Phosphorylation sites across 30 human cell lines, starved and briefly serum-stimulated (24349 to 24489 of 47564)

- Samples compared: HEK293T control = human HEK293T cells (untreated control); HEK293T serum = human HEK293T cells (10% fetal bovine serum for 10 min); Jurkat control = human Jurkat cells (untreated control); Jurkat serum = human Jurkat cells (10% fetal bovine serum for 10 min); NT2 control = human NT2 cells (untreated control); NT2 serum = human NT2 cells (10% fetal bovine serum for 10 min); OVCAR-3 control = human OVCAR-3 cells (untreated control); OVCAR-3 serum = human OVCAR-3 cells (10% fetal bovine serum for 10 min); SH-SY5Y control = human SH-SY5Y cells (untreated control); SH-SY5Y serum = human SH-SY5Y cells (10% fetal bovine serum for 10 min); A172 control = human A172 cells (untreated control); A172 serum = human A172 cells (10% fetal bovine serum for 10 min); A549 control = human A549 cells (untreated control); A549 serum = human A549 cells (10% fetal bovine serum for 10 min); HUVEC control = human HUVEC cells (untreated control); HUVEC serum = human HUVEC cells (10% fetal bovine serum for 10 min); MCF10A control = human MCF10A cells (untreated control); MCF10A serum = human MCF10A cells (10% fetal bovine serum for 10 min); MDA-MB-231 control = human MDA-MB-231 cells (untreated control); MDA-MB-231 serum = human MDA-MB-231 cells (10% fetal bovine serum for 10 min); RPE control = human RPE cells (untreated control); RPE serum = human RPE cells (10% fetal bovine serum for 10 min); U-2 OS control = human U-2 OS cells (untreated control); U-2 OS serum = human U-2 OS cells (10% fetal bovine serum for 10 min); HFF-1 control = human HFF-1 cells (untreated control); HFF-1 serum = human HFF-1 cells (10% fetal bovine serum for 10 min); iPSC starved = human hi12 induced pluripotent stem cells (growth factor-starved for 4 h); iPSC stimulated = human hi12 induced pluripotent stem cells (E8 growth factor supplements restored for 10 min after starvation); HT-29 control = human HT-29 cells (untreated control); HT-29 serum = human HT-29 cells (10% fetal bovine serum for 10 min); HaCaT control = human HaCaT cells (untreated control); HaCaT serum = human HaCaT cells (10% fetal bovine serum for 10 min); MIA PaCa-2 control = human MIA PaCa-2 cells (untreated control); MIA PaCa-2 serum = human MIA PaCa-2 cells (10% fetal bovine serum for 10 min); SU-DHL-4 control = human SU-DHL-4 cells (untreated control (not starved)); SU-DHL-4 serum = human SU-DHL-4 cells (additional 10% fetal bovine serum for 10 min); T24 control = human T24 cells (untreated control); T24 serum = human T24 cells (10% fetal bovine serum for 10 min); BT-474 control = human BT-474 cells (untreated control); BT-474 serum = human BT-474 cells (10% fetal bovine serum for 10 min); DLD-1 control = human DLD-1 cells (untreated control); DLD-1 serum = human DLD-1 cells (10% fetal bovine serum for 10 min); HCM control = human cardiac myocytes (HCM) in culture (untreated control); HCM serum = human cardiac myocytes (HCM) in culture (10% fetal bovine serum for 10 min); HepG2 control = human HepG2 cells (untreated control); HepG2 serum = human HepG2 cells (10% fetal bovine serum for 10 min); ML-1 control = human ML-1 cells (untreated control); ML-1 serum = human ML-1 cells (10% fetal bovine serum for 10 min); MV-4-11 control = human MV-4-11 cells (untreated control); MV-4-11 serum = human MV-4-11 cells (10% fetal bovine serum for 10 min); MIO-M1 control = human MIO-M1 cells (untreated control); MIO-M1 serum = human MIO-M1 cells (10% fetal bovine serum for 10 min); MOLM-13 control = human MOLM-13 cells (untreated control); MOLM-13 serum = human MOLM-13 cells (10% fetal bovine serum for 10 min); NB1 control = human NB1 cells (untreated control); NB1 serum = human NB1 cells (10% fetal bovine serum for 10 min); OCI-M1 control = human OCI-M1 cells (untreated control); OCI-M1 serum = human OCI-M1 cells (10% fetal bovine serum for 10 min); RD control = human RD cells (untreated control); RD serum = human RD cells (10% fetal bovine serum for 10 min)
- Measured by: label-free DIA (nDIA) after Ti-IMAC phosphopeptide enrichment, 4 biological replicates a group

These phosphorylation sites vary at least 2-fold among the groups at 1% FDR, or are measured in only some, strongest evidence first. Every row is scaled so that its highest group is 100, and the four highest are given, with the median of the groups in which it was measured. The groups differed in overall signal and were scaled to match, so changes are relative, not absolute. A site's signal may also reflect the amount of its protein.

gene	site	protein_id	protein	levels
HARS2	S67	P49590	Histidine--tRNA ligase, mitochondrial	MCF10A control (100), MCF10A serum (78), HepG2 serum (55), HepG2 control (51), median of 60 (30)
DBN1	S5	Q16643	Drebrin	SH-SY5Y serum (100), SH-SY5Y control (99), MIO-M1 serum (78), HFF-1 control (78), median of 36 (49)
ZNF106	S1470	Q9H2Y7	Zinc finger protein 106	SU-DHL-4 serum (100), MV-4-11 control (86), MOLM-13 control (79), SU-DHL-4 control (68), median of 18 (25)
ZDHHC5	S621	Q9C0B5	Palmitoyltransferase ZDHHC5	HaCaT serum (100), A549 serum (90), HaCaT control (82), HT-29 serum (73), median of 60 (33)
MAST4	S357	O15021	Microtubule-associated serine/threonine-protein kinase 4	MCF10A control (100), MCF10A serum (60), HUVEC control (10), Jurkat serum (6), median of 10 (5)
PARP1	S455	P09874	Poly [ADP-ribose] polymerase 1	SU-DHL-4 serum (100), SU-DHL-4 control (98), NT2 serum (11), HEK293T serum (8), median of 12 (6)
MAP3K10	S589	Q02779	Mitogen-activated protein kinase kinase kinase 10	OVCAR-3 control (100), OVCAR-3 serum (90), NB1 serum (71), SH-SY5Y control (63), median of 16 (22)
APC2	T1213	O95996	Adenomatous polyposis coli protein 2	NB1 control (100), MIA PaCa-2 serum (95), MIA PaCa-2 control (94), NB1 serum (66), median of 16 (15)
PRRC2A	S1106	P48634	Protein PRRC2A	OVCAR-3 serum (100), HaCaT serum (70), MV-4-11 control (64), MIA PaCa-2 serum (62), median of 54 (28)
AHCTF1	S2089	Q8WYP5	Protein ELYS	BT-474 control (100), BT-474 serum (91), T24 control (78), HEK293T serum (60), median of 22 (37)
PER1	S27	O15534	Period circadian protein homolog 1	MOLM-13 serum (100), MOLM-13 control (89), MCF10A control (88), MIA PaCa-2 serum (72), median of 16 (52)
VCPIP1	S998	Q96JH7	Deubiquitinating protein VCPIP1	SU-DHL-4 control (100), MOLM-13 serum (87), SU-DHL-4 serum (86), MOLM-13 control (84), median of 60 (43)
LSP1	S204	P33241	Lymphocyte-specific protein 1	SU-DHL-4 control (100), SU-DHL-4 serum (78), MV-4-11 control (73), MV-4-11 serum (51), median of 6 (51)
DHX9	S87	Q08211	ATP-dependent RNA helicase A	OCI-M1 serum (100), OCI-M1 control (95), RD serum (83), MOLM-13 serum (71), median of 54 (12)
ENTREP3	S629	P81408	Protein ENTREP3	U-2 OS serum (100), A172 serum (81), U-2 OS control (74), A172 control (60), median of 10 (43)
TAF3	S243	Q5VWG9	Transcription initiation factor TFIID subunit 3	Jurkat serum (100), SH-SY5Y serum (82), BT-474 serum (77), BT-474 control (74), median of 60 (44)
INF2	S1149	Q27J81	Inverted formin-2	A172 serum (100), A172 control (48), U-2 OS control (18), U-2 OS serum (17), median of 10 (13)
THRAP3	S379	Q9Y2W1	Thyroid hormone receptor-associated protein 3	Jurkat control (100), MIA PaCa-2 serum (90), Jurkat serum (78), T24 serum (75), median of 60 (37)
AATF	T146	Q9NY61	Protein AATF	OCI-M1 control (100), DLD-1 control (78), OVCAR-3 control (69), OCI-M1 serum (69), median of 26 (35)
DARS2	S242	Q6PI48	Aspartate--tRNA ligase, mitochondrial	HEK293T control (100), A549 control (96), A549 serum (93), HaCaT control (92), median of 56 (32)
EIF4H	T217	Q15056	Eukaryotic translation initiation factor 4H	MIA PaCa-2 serum (100), HaCaT serum (81), iPSC starved (80), iPSC stimulated (79), median of 26 (15)
GARS1	S653	P41250	Glycine--tRNA ligase	SU-DHL-4 control (100), SU-DHL-4 serum (99), MIA PaCa-2 serum (96), MIA PaCa-2 control (83), median of 16 (43)
EPB41L3	S7	Q9Y2J2	Band 4.1-like protein 3	HUVEC serum (100), HUVEC control (85), U-2 OS serum (58), U-2 OS control (37), median of 26 (9)
PRP4K	Y849	Q13523	Serine/threonine-protein kinase PRP4 homolog	HepG2 serum (100), HepG2 control (90), Jurkat serum (81), Jurkat control (73), median of 60 (39)
ENO1	T72	P06733	Alpha-enolase	ML-1 control (100), ML-1 serum (96), HepG2 control (94), HepG2 serum (87), median of 48 (22)
TMEM201	S477	Q5SNT2	Transmembrane protein 201	OVCAR-3 control (100), OVCAR-3 serum (96), OCI-M1 control (37), OCI-M1 serum (36), median of 32 (10)
EHMT1	T171	Q9H9B1	Histone-lysine N-methyltransferase EHMT1	iPSC stimulated (100), BT-474 serum (73), NB1 serum (57), OCI-M1 serum (50), median of 14 (19)
ERRFI1	S311	Q9UJM3	ERBB receptor feedback inhibitor 1	MIA PaCa-2 control (100), MIA PaCa-2 serum (72), HepG2 control (71), HepG2 serum (40), median of 18 (10)
CHEK1	S343	O14757	Serine/threonine-protein kinase Chk1	iPSC stimulated (100), iPSC starved (60), OCI-M1 serum (55), OCI-M1 control (48), median of 16 (16)
ZFHX3	S1204	Q15911	Zinc finger homeobox protein 3	SH-SY5Y control (100), SH-SY5Y serum (90), NB1 serum (42), HepG2 control (36), median of 38 (16)
CLASP2	S892	O75122	CLIP-associating protein 2	NB1 serum (100), MDA-MB-231 control (88), NB1 control (87), HCM serum (84), median of 42 (24)
TPR	S2034	P12270	Nucleoprotein TPR	SU-DHL-4 control (100), SU-DHL-4 serum (81), MOLM-13 serum (61), MIA PaCa-2 serum (57), median of 14 (19)
RB1CC1	S986	Q8TDY2	RB1-inducible coiled-coil protein 1	RPE control (100), ML-1 control (84), HFF-1 control (71), ML-1 serum (71), median of 44 (10)
PPP6R1	S531	Q9UPN7	Serine/threonine-protein phosphatase 6 regulatory subunit 1	A172 serum (100), Jurkat serum (73), A172 control (73), MOLM-13 serum (63), median of 56 (15)
TP53BP1	S1002	Q12888	TP53-binding protein 1	A172 serum (100), SH-SY5Y serum (97), U-2 OS serum (91), MIO-M1 serum (79), median of 30 (22)
DNMBP	S1268	Q6XZF7	Dynamin-binding protein	HFF-1 serum (100), HCM serum (62), RPE serum (60), HUVEC serum (56), median of 28 (9)
MKI67	T1139	P46013	Proliferation marker protein Ki-67	HaCaT control (100), MOLM-13 control (75), MOLM-13 serum (69), OCI-M1 control (55), median of 38 (24)
STX7	S75	O15400	Syntaxin-7	HUVEC control (100), HUVEC serum (92), SU-DHL-4 control (84), HCM control (76), median of 28 (31)
GMIP	S885	Q9P107	GEM-interacting protein	DLD-1 control (100), MDA-MB-231 control (99), A172 control (91), HUVEC serum (87), median of 32 (22)
LIMA1	S283	Q9UHB6	LIM domain and actin-binding protein 1	HCM control (100), HCM serum (57), HT-29 control (53), MIO-M1 serum (32), median of 14 (13)
ICE1	S533	Q9Y2F5	Little elongation complex subunit 1	HT-29 serum (100), A549 control (89), HT-29 control (79), A549 serum (78), median of 60 (51)
ZEB1	S646	P37275	Zinc finger E-box-binding homeobox 1	HEK293T control (100), NB1 control (98), NB1 serum (97), HUVEC serum (84), median of 40 (47)
AGAP2	S827	Q99490	Arf-GAP with GTPase, ANK repeat and PH domain-containing protein 2	Jurkat control (100), Jurkat serum (61), MV-4-11 control (21), SU-DHL-4 control (14), median of 14 (4)
MYBBP1A	S1232	Q9BQG0	Myb-binding protein 1A	Jurkat serum (100), Jurkat control (100), HEK293T control (14), HaCaT control (8), median of 14 (3)
BICRA	Y1544	Q9NZM4	BRD4-interacting chromatin-remodeling complex-associated protein	DLD-1 control (100), DLD-1 serum (69), RD serum (53), RD control (52), median of 34 (11)
MACC1	S413	Q6ZN28	Metastasis-associated in colon cancer protein 1	DLD-1 control (100), HaCaT control (56), DLD-1 serum (55), OVCAR-3 serum (52), median of 10 (20)
STRA6	S247	Q9BX79	Receptor for retinol uptake STRA6	NB1 control (100), NB1 serum (16), MIA PaCa-2 control (1), ML-1 serum (<1), median of 6 (<1)
RBBP8	S723	Q99708	DNA endonuclease RBBP8	OCI-M1 control (100), OCI-M1 serum (98), SU-DHL-4 serum (82), MOLM-13 serum (72), median of 24 (19)
COL1A1	S546	P02452	Collagen alpha-1(I) chain	U-2 OS serum (100), U-2 OS control (58), RPE serum (26), A172 serum (17), median of 14 (7)
PTPN18	S345	Q99952	Tyrosine-protein phosphatase non-receptor type 18	SU-DHL-4 control (100), SU-DHL-4 serum (70), HepG2 serum (21), HepG2 control (14), median of 12 (6)
FGF2	S288	P09038	Fibroblast growth factor 2	ML-1 control (100), ML-1 serum (60), RD control (37), HCM control (28), median of 10 (7)
WWTR1	S296	Q9GZV5	WW domain-containing transcription regulator protein 1	HUVEC control (100), HUVEC serum (98), RD serum (13), RD control (12), median of 12 (7)
APBB1IP	T534	Q7Z5R6	Amyloid beta A4 precursor protein-binding family B member 1-interacting protein	SU-DHL-4 control (100), SU-DHL-4 serum (79), Jurkat control (43), MOLM-13 serum (14), median of 8 (11)
RNF20	S138	Q5VTR2	E3 ubiquitin-protein ligase BRE1A	SH-SY5Y serum (100), A172 serum (96), Jurkat serum (87), U-2 OS serum (81), median of 60 (39)
XRCC6	T455	P12956	X-ray repair cross-complementing protein 6	DLD-1 serum (100), DLD-1 control (95), iPSC stimulated (87), iPSC starved (82), median of 60 (52)
BCAR1	S428	P56945	Breast cancer anti-estrogen resistance protein 1	MIO-M1 serum (100), MIO-M1 control (88), HaCaT control (69), HaCaT serum (67), median of 46 (18)
MIB1	T744	Q86YT6	E3 ubiquitin-protein ligase MIB1	HCM control (100), HCM serum (65), HUVEC serum (44), HFF-1 control (35), median of 26 (15)
RIMS2	S794	Q9UQ26	Regulating synaptic membrane exocytosis protein 2	NB1 serum (100), NB1 control (62), BT-474 serum (43), iPSC stimulated (34), median of 12 (12)
EPB41L3	S762	Q9Y2J2	Band 4.1-like protein 3	HEK293T control (100), HEK293T serum (51), NT2 control (38), ML-1 control (30), median of 18 (23)
PEX1	Y1207	O43933	Peroxisomal ATPase PEX1	HT-29 control (100), HT-29 serum (83), OVCAR-3 control (69), MIA PaCa-2 control (57), median of 20 (27)
CBARP	S200	Q8N350	Voltage-dependent calcium channel beta subunit-associated regulatory protein	NB1 serum (100), ML-1 serum (97), RPE serum (95), T24 serum (87), median of 24 (25)
AP4E1	Y913	Q9UPM8	AP-4 complex subunit epsilon-1	MIA PaCa-2 serum (100), OCI-M1 serum (100), DLD-1 serum (92), MIA PaCa-2 control (90), median of 18 (23)
CRYBG2	S688	Q8N1P7	Beta/gamma crystallin domain-containing protein 2	DLD-1 control (100), DLD-1 serum (91), HaCaT control (31), HaCaT serum (24), median of 12 (5)
HUWE1	S3757	Q7Z6Z7	E3 ubiquitin-protein ligase HUWE1	HT-29 serum (100), HCM serum (94), HT-29 control (90), Jurkat control (78), median of 60 (40)
ZC3H13	T1033	Q5T200	Zinc finger CCCH domain-containing protein 13	SU-DHL-4 control (100), SU-DHL-4 serum (85), MOLM-13 control (69), HaCaT control (66), median of 60 (33)
PRRC2A	S908	P48634	Protein PRRC2A	OCI-M1 control (100), iPSC starved (58), OCI-M1 serum (57), OVCAR-3 serum (51), median of 34 (10)
WDR43	T394	Q15061	WD repeat-containing protein 43	OCI-M1 control (100), OCI-M1 serum (73), HepG2 serum (63), OVCAR-3 control (62), median of 44 (18)
USP24	S2047	Q9UPU5	Ubiquitin carboxyl-terminal hydrolase 24	HFF-1 control (100), HT-29 serum (88), HFF-1 serum (87), HT-29 control (83), median of 60 (37)
CEP95	S217	Q96GE4	Centrosomal protein of 95 kDa	Jurkat control (100), Jurkat serum (77), MV-4-11 serum (42), MV-4-11 control (36), median of 14 (8)
FAM120C	S560	Q9NX05	Constitutive coactivator of PPAR-gamma-like protein 2	MDA-MB-231 serum (100), MIO-M1 serum (78), ML-1 serum (53), RPE serum (41), median of 24 (24)
UBASH3B	S8	Q8TF42	Ubiquitin-associated and SH3 domain-containing protein B	T24 control (100), T24 serum (51), RPE control (36), MDA-MB-231 serum (30), median of 10 (11)
BEND3	S54	Q5T5X7	BEN domain-containing protein 3	iPSC stimulated (100), iPSC starved (66), NT2 control (55), OVCAR-3 control (43), median of 18 (10)
SH2B2	S332	O14492	SH2B adapter protein 2	SU-DHL-4 serum (100), SU-DHL-4 control (96), RD control (53), RD serum (20), median of 8 (16)
BCLAF3	S80	A2AJT9	BCLAF1 and THRAP3 family member 3	ML-1 serum (100), MIA PaCa-2 serum (100), A172 serum (100), ML-1 control (94), median of 56 (51)
SRRM2	S780	Q9UQ35	Serine/arginine repetitive matrix protein 2	SU-DHL-4 control (100), MIA PaCa-2 serum (85), SU-DHL-4 serum (82), HepG2 control (82), median of 60 (30)
USP37	T191	Q86T82	Ubiquitin carboxyl-terminal hydrolase 37	NB1 control (100), iPSC stimulated (70), iPSC starved (64), NB1 serum (58), median of 10 (25)
EPG5	Y1390	Q9HCE0	Ectopic P granules protein 5 homolog	HFF-1 serum (100), HUVEC control (72), BT-474 serum (33), MOLM-13 serum (25), median of 30 (9)
KATNB1	T395	Q9BVA0	Katanin p80 WD40 repeat-containing subunit B1	MOLM-13 control (100), MOLM-13 serum (76), Jurkat serum (74), HEK293T serum (68), median of 22 (54)
PPP4R1	S935	Q8TF05	Serine/threonine-protein phosphatase 4 regulatory subunit 1	HUVEC serum (100), NB1 serum (72), HUVEC control (69), MCF10A control (67), median of 32 (22)
VPS13B	S3052	Q7Z7G8	Intermembrane lipid transfer protein VPS13B	HCM serum (100), MDA-MB-231 serum (76), ML-1 serum (73), MDA-MB-231 control (65), median of 18 (38)
NCOR2	S2426	Q9Y618	Nuclear receptor corepressor 2	ML-1 serum (100), ML-1 control (49), RPE serum (42), MIO-M1 serum (36), median of 48 (9)
SEC31A	S1163	O94979	Protein transport protein Sec31A	HepG2 serum (100), HepG2 control (100), HUVEC control (100), HFF-1 control (100), median of 58 (42)
DDX49	S470	Q9Y6V7	Probable ATP-dependent RNA helicase DDX49	OCI-M1 serum (100), OCI-M1 control (94), MOLM-13 serum (47), MOLM-13 control (43), median of 8 (38)
FKBP15	S311	Q5T1M5	FK506-binding protein 15	HFF-1 control (100), HFF-1 serum (86), RPE control (81), HaCaT control (69), median of 60 (24)
VAMP5	S48	O95183	Vesicle-associated membrane protein 5	HFF-1 serum (100), HCM serum (100), HFF-1 control (78), HCM control (77), median of 18 (51)
SNRK	S569	Q9NRH2	SNF-related serine/threonine-protein kinase	T24 serum (100), SU-DHL-4 control (79), SU-DHL-4 serum (64), T24 control (61), median of 20 (12)
HNRNPK	S216	P61978	Heterogeneous nuclear ribonucleoprotein K	MIA PaCa-2 serum (100), SU-DHL-4 control (92), MOLM-13 serum (88), Jurkat serum (86), median of 60 (50)
EIF3D	S34	O15371	Eukaryotic translation initiation factor 3 subunit D	HT-29 serum (100), HT-29 control (69), HCM control (59), HEK293T control (43), median of 12 (16)
CARMIL2	S1120	Q6F5E8	Capping protein, Arp2/3 and myosin-I linker protein 2	NB1 serum (100), NB1 control (95), Jurkat serum (60), Jurkat control (60), median of 26 (33)
PRR12	S582	Q9ULL5	Proline-rich protein 12	HT-29 control (100), iPSC starved (88), HFF-1 control (87), BT-474 serum (86), median of 50 (46)
SNRK	S362	Q9NRH2	SNF-related serine/threonine-protein kinase	HUVEC serum (100), HUVEC control (84), OVCAR-3 serum (29), NB1 control (22), median of 10 (14)
SH2B3	S511	Q9UQQ2	SH2B adapter protein 3	HUVEC serum (100), RD serum (44), T24 serum (36), HUVEC control (33), median of 34 (9)
BCLAF3	S78	A2AJT9	BCLAF1 and THRAP3 family member 3	MIA PaCa-2 serum (100), A172 serum (100), ML-1 serum (96), ML-1 control (94), median of 56 (51)
NES	S891	P48681	Nestin	RD serum (100), A172 serum (84), RD control (81), A172 control (52), median of 24 (16)
FBXO42	S578	Q6P3S6	F-box only protein 42	MIA PaCa-2 serum (100), MIA PaCa-2 control (69), MV-4-11 serum (67), MCF10A control (51), median of 38 (25)
PBK	S19	Q96KB5	Lymphokine-activated killer T-cell-originated protein kinase	MIO-M1 serum (100), HCM control (60), RPE serum (38), HEK293T control (29), median of 24 (12)
EPS8	T605	Q12929	Epidermal growth factor receptor kinase substrate 8	ML-1 control (100), MDA-MB-231 control (80), ML-1 serum (76), MIO-M1 control (71), median of 22 (37)
XPO1	T187	O14980	Exportin-1	MIO-M1 control (100), DLD-1 control (85), RD control (74), RD serum (70), median of 50 (23)
RAPGEF2	T1402	Q9Y4G8	Rap guanine nucleotide exchange factor 2	HFF-1 serum (100), ML-1 serum (44), HUVEC control (31), HUVEC serum (24), median of 22 (4)
CPNE3	Y392	O75131	Copine-3	SU-DHL-4 control (100), SU-DHL-4 serum (67), BT-474 serum (23), BT-474 control (10), median of 6 (10)
PRRC2B	S1422	Q5JSZ5	Protein PRRC2B	OVCAR-3 serum (100), T24 serum (85), RPE serum (72), HEK293T serum (69), median of 42 (22)
PYGL	S193	P06737	Glycogen phosphorylase, liver form	MV-4-11 serum (100), MV-4-11 control (46), MOLM-13 control (28), RD serum (21), median of 12 (10)
PROSER2	S311	Q86WR7	Proline and serine-rich protein 2	SH-SY5Y control (100), SH-SY5Y serum (85), Jurkat serum (67), Jurkat control (50), median of 8 (24)
MAP1S	S759	Q66K74	Microtubule-associated protein 1S	HUVEC control (100), HUVEC serum (97), HCM serum (91), HCM control (83), median of 60 (37)
LAS1L	S235	Q9Y4W2	Ribosomal biogenesis protein LAS1L	A549 serum (100), MOLM-13 control (76), HEK293T serum (71), Jurkat serum (67), median of 40 (35)
RAB11FIP5	S282	Q9BXF6	Rab11 family-interacting protein 5	HCM serum (100), MIO-M1 serum (62), HCM control (48), A172 serum (38), median of 24 (10)
ANKZF1	S398	Q9H8Y5	tRNA endonuclease ANKZF1	SU-DHL-4 serum (100), SU-DHL-4 control (97), HaCaT control (57), HaCaT serum (44), median of 20 (19)
RASAL3	S949	Q86YV0	RAS protein activator like-3	Jurkat serum (100), Jurkat control (79), SU-DHL-4 serum (71), MV-4-11 serum (58), median of 10 (34)
TP53BP1	S1114	Q12888	TP53-binding protein 1	HFF-1 control (100), RPE control (95), HFF-1 serum (86), RPE serum (83), median of 58 (33)
EPS8L2	S40	Q9H6S3	Epidermal growth factor receptor kinase substrate 8-like protein 2	MCF10A control (100), MCF10A serum (84), MDA-MB-231 serum (62), DLD-1 serum (13), median of 10 (10)
BLM	S1310	P54132	RecQ-like DNA helicase BLM	U-2 OS serum (100), SU-DHL-4 serum (78), Jurkat serum (74), MV-4-11 control (73), median of 32 (12)
NSD3	T456	Q9BZ95	Histone-lysine N-methyltransferase NSD3	T24 serum (100), HaCaT serum (55), SU-DHL-4 serum (53), OVCAR-3 serum (25), median of 10 (11)
RPLP2	S16	P05387	Large ribosomal subunit protein P2	ML-1 control (100), HepG2 serum (70), NT2 control (64), Jurkat control (51), median of 24 (28)
UTRN	S1405	P46939	Utrophin	T24 control (100), T24 serum (95), HaCaT control (44), HT-29 serum (44), median of 14 (21)
ARHGEF7	T463	Q14155	Rho guanine nucleotide exchange factor 7	MDA-MB-231 control (100), HUVEC control (75), HUVEC serum (71), MDA-MB-231 serum (57), median of 14 (35)
BTBD10	S119	Q9BSF8	BTB/POZ domain-containing protein 10	MDA-MB-231 serum (100), MDA-MB-231 control (99), T24 control (49), A172 control (41), median of 38 (15)
RSF1	S660	Q96T23	Remodeling and spacing factor 1	OVCAR-3 control (100), OVCAR-3 serum (79), RD serum (13), NT2 serum (12), median of 12 (8)
TLK1	S188	Q9UKI8	Serine/threonine-protein kinase tousled-like 1	HT-29 control (100), HT-29 serum (91), T24 control (79), DLD-1 control (74), median of 60 (40)
DDX1	T739	Q92499	ATP-dependent RNA helicase DDX1	RD serum (100), SH-SY5Y control (84), SH-SY5Y serum (79), RD control (76), median of 8 (20)
HNRNPK	S379	P61978	Heterogeneous nuclear ribonucleoprotein K	MIA PaCa-2 serum (100), SU-DHL-4 serum (70), MIA PaCa-2 control (68), iPSC stimulated (52), median of 60 (28)
AHNAK2	S595	Q8IVF2	Protein AHNAK2	MIO-M1 serum (100), HCM serum (65), HCM control (64), ML-1 control (50), median of 6 (50)
TLE3	S263	Q04726	Transducin-like enhancer protein 3	Jurkat serum (100), Jurkat control (99), OCI-M1 serum (33), BT-474 serum (25), median of 26 (10)
NSL1	S4	Q96IY1	Kinetochore-associated protein NSL1 homolog	A549 control (100), A549 serum (78), A172 control (77), Jurkat serum (69), median of 60 (37)
CASP8AP2	T1261	Q9UKL3	CASP8-associated protein 2	MOLM-13 control (100), MOLM-13 serum (82), MDA-MB-231 control (59), Jurkat control (50), median of 30 (29)
NUMA1	T2000	Q14980	Nuclear mitotic apparatus protein 1	OCI-M1 control (100), OCI-M1 serum (95), NB1 serum (85), NB1 control (80), median of 60 (34)
ERCC6L	S1082	Q2NKX8	DNA excision repair protein ERCC-6-like	MDA-MB-231 serum (100), HEK293T control (90), OVCAR-3 control (89), MDA-MB-231 control (78), median of 22 (18)
EPS15	S8	P42566	Epidermal growth factor receptor substrate 15	MCF10A serum (100), T24 control (87), MCF10A control (79), HFF-1 control (60), median of 26 (26)
ZBTB10	S565	Q96DT7	Zinc finger and BTB domain-containing protein 10	HEK293T serum (100), U-2 OS control (96), U-2 OS serum (82), SH-SY5Y serum (73), median of 22 (33)
STIM2	S668	Q9P246	Stromal interaction molecule 2	OCI-M1 control (100), ML-1 serum (83), T24 control (80), ML-1 control (62), median of 36 (11)
PKP4	S132	Q99569	Plakophilin-4	A549 control (100), A549 serum (78), U-2 OS control (63), U-2 OS serum (60), median of 14 (30)
ZNF592	S1089	Q92610	Zinc finger protein 592	SU-DHL-4 control (100), T24 control (92), SU-DHL-4 serum (90), HT-29 control (85), median of 60 (40)
IFIT2	S468	P09913	Interferon-induced protein with tetratricopeptide repeats 2	RD serum (100), RD control (75), MDA-MB-231 serum (4), MDA-MB-231 control (<1)
TSHZ3	T642	Q63HK5	Teashirt homolog 3	RD control (100), RD serum (90), MV-4-11 serum (49), MV-4-11 control (39), median of 20 (8)
BLTP3A	S758	Q6BDS2	Bridge-like lipid transfer protein family member 3A	Jurkat serum (100), HepG2 serum (93), MOLM-13 serum (78), MOLM-13 control (72), median of 52 (29)
FLNB	S2298	O75369	Filamin-B	MDA-MB-231 serum (100), MDA-MB-231 control (100), A549 control (70), iPSC stimulated (31), median of 10 (20)
PATJ	S806	Q8NI35	InaD-like protein	DLD-1 serum (100), DLD-1 control (82), BT-474 serum (52), MCF10A serum (50), median of 20 (14)
FGFR1	S451	P11362	Fibroblast growth factor receptor 1	NT2 serum (100), HFF-1 serum (83), A549 serum (40), NT2 control (27), median of 8 (9)
SEC61B	S14	P60468	Protein transport protein Sec61 subunit beta	T24 control (100), Jurkat control (96), HaCaT serum (64), MV-4-11 control (56), median of 18 (32)
WIPF1	T345	O43516	WAS/WASL-interacting protein family member 1	OCI-M1 serum (100), OCI-M1 control (86), RD serum (70), RD control (53), median of 14 (30)
SLC18A3	S480	Q16572	Vesicular acetylcholine transporter	NB1 serum (100), NB1 control (98), SH-SY5Y serum (3), SH-SY5Y control (<1)
RNPEP	S19	Q9H4A4	Aminopeptidase B	MV-4-11 serum (100), MOLM-13 serum (66), MV-4-11 control (47), MOLM-13 control (36), median of 8 (21)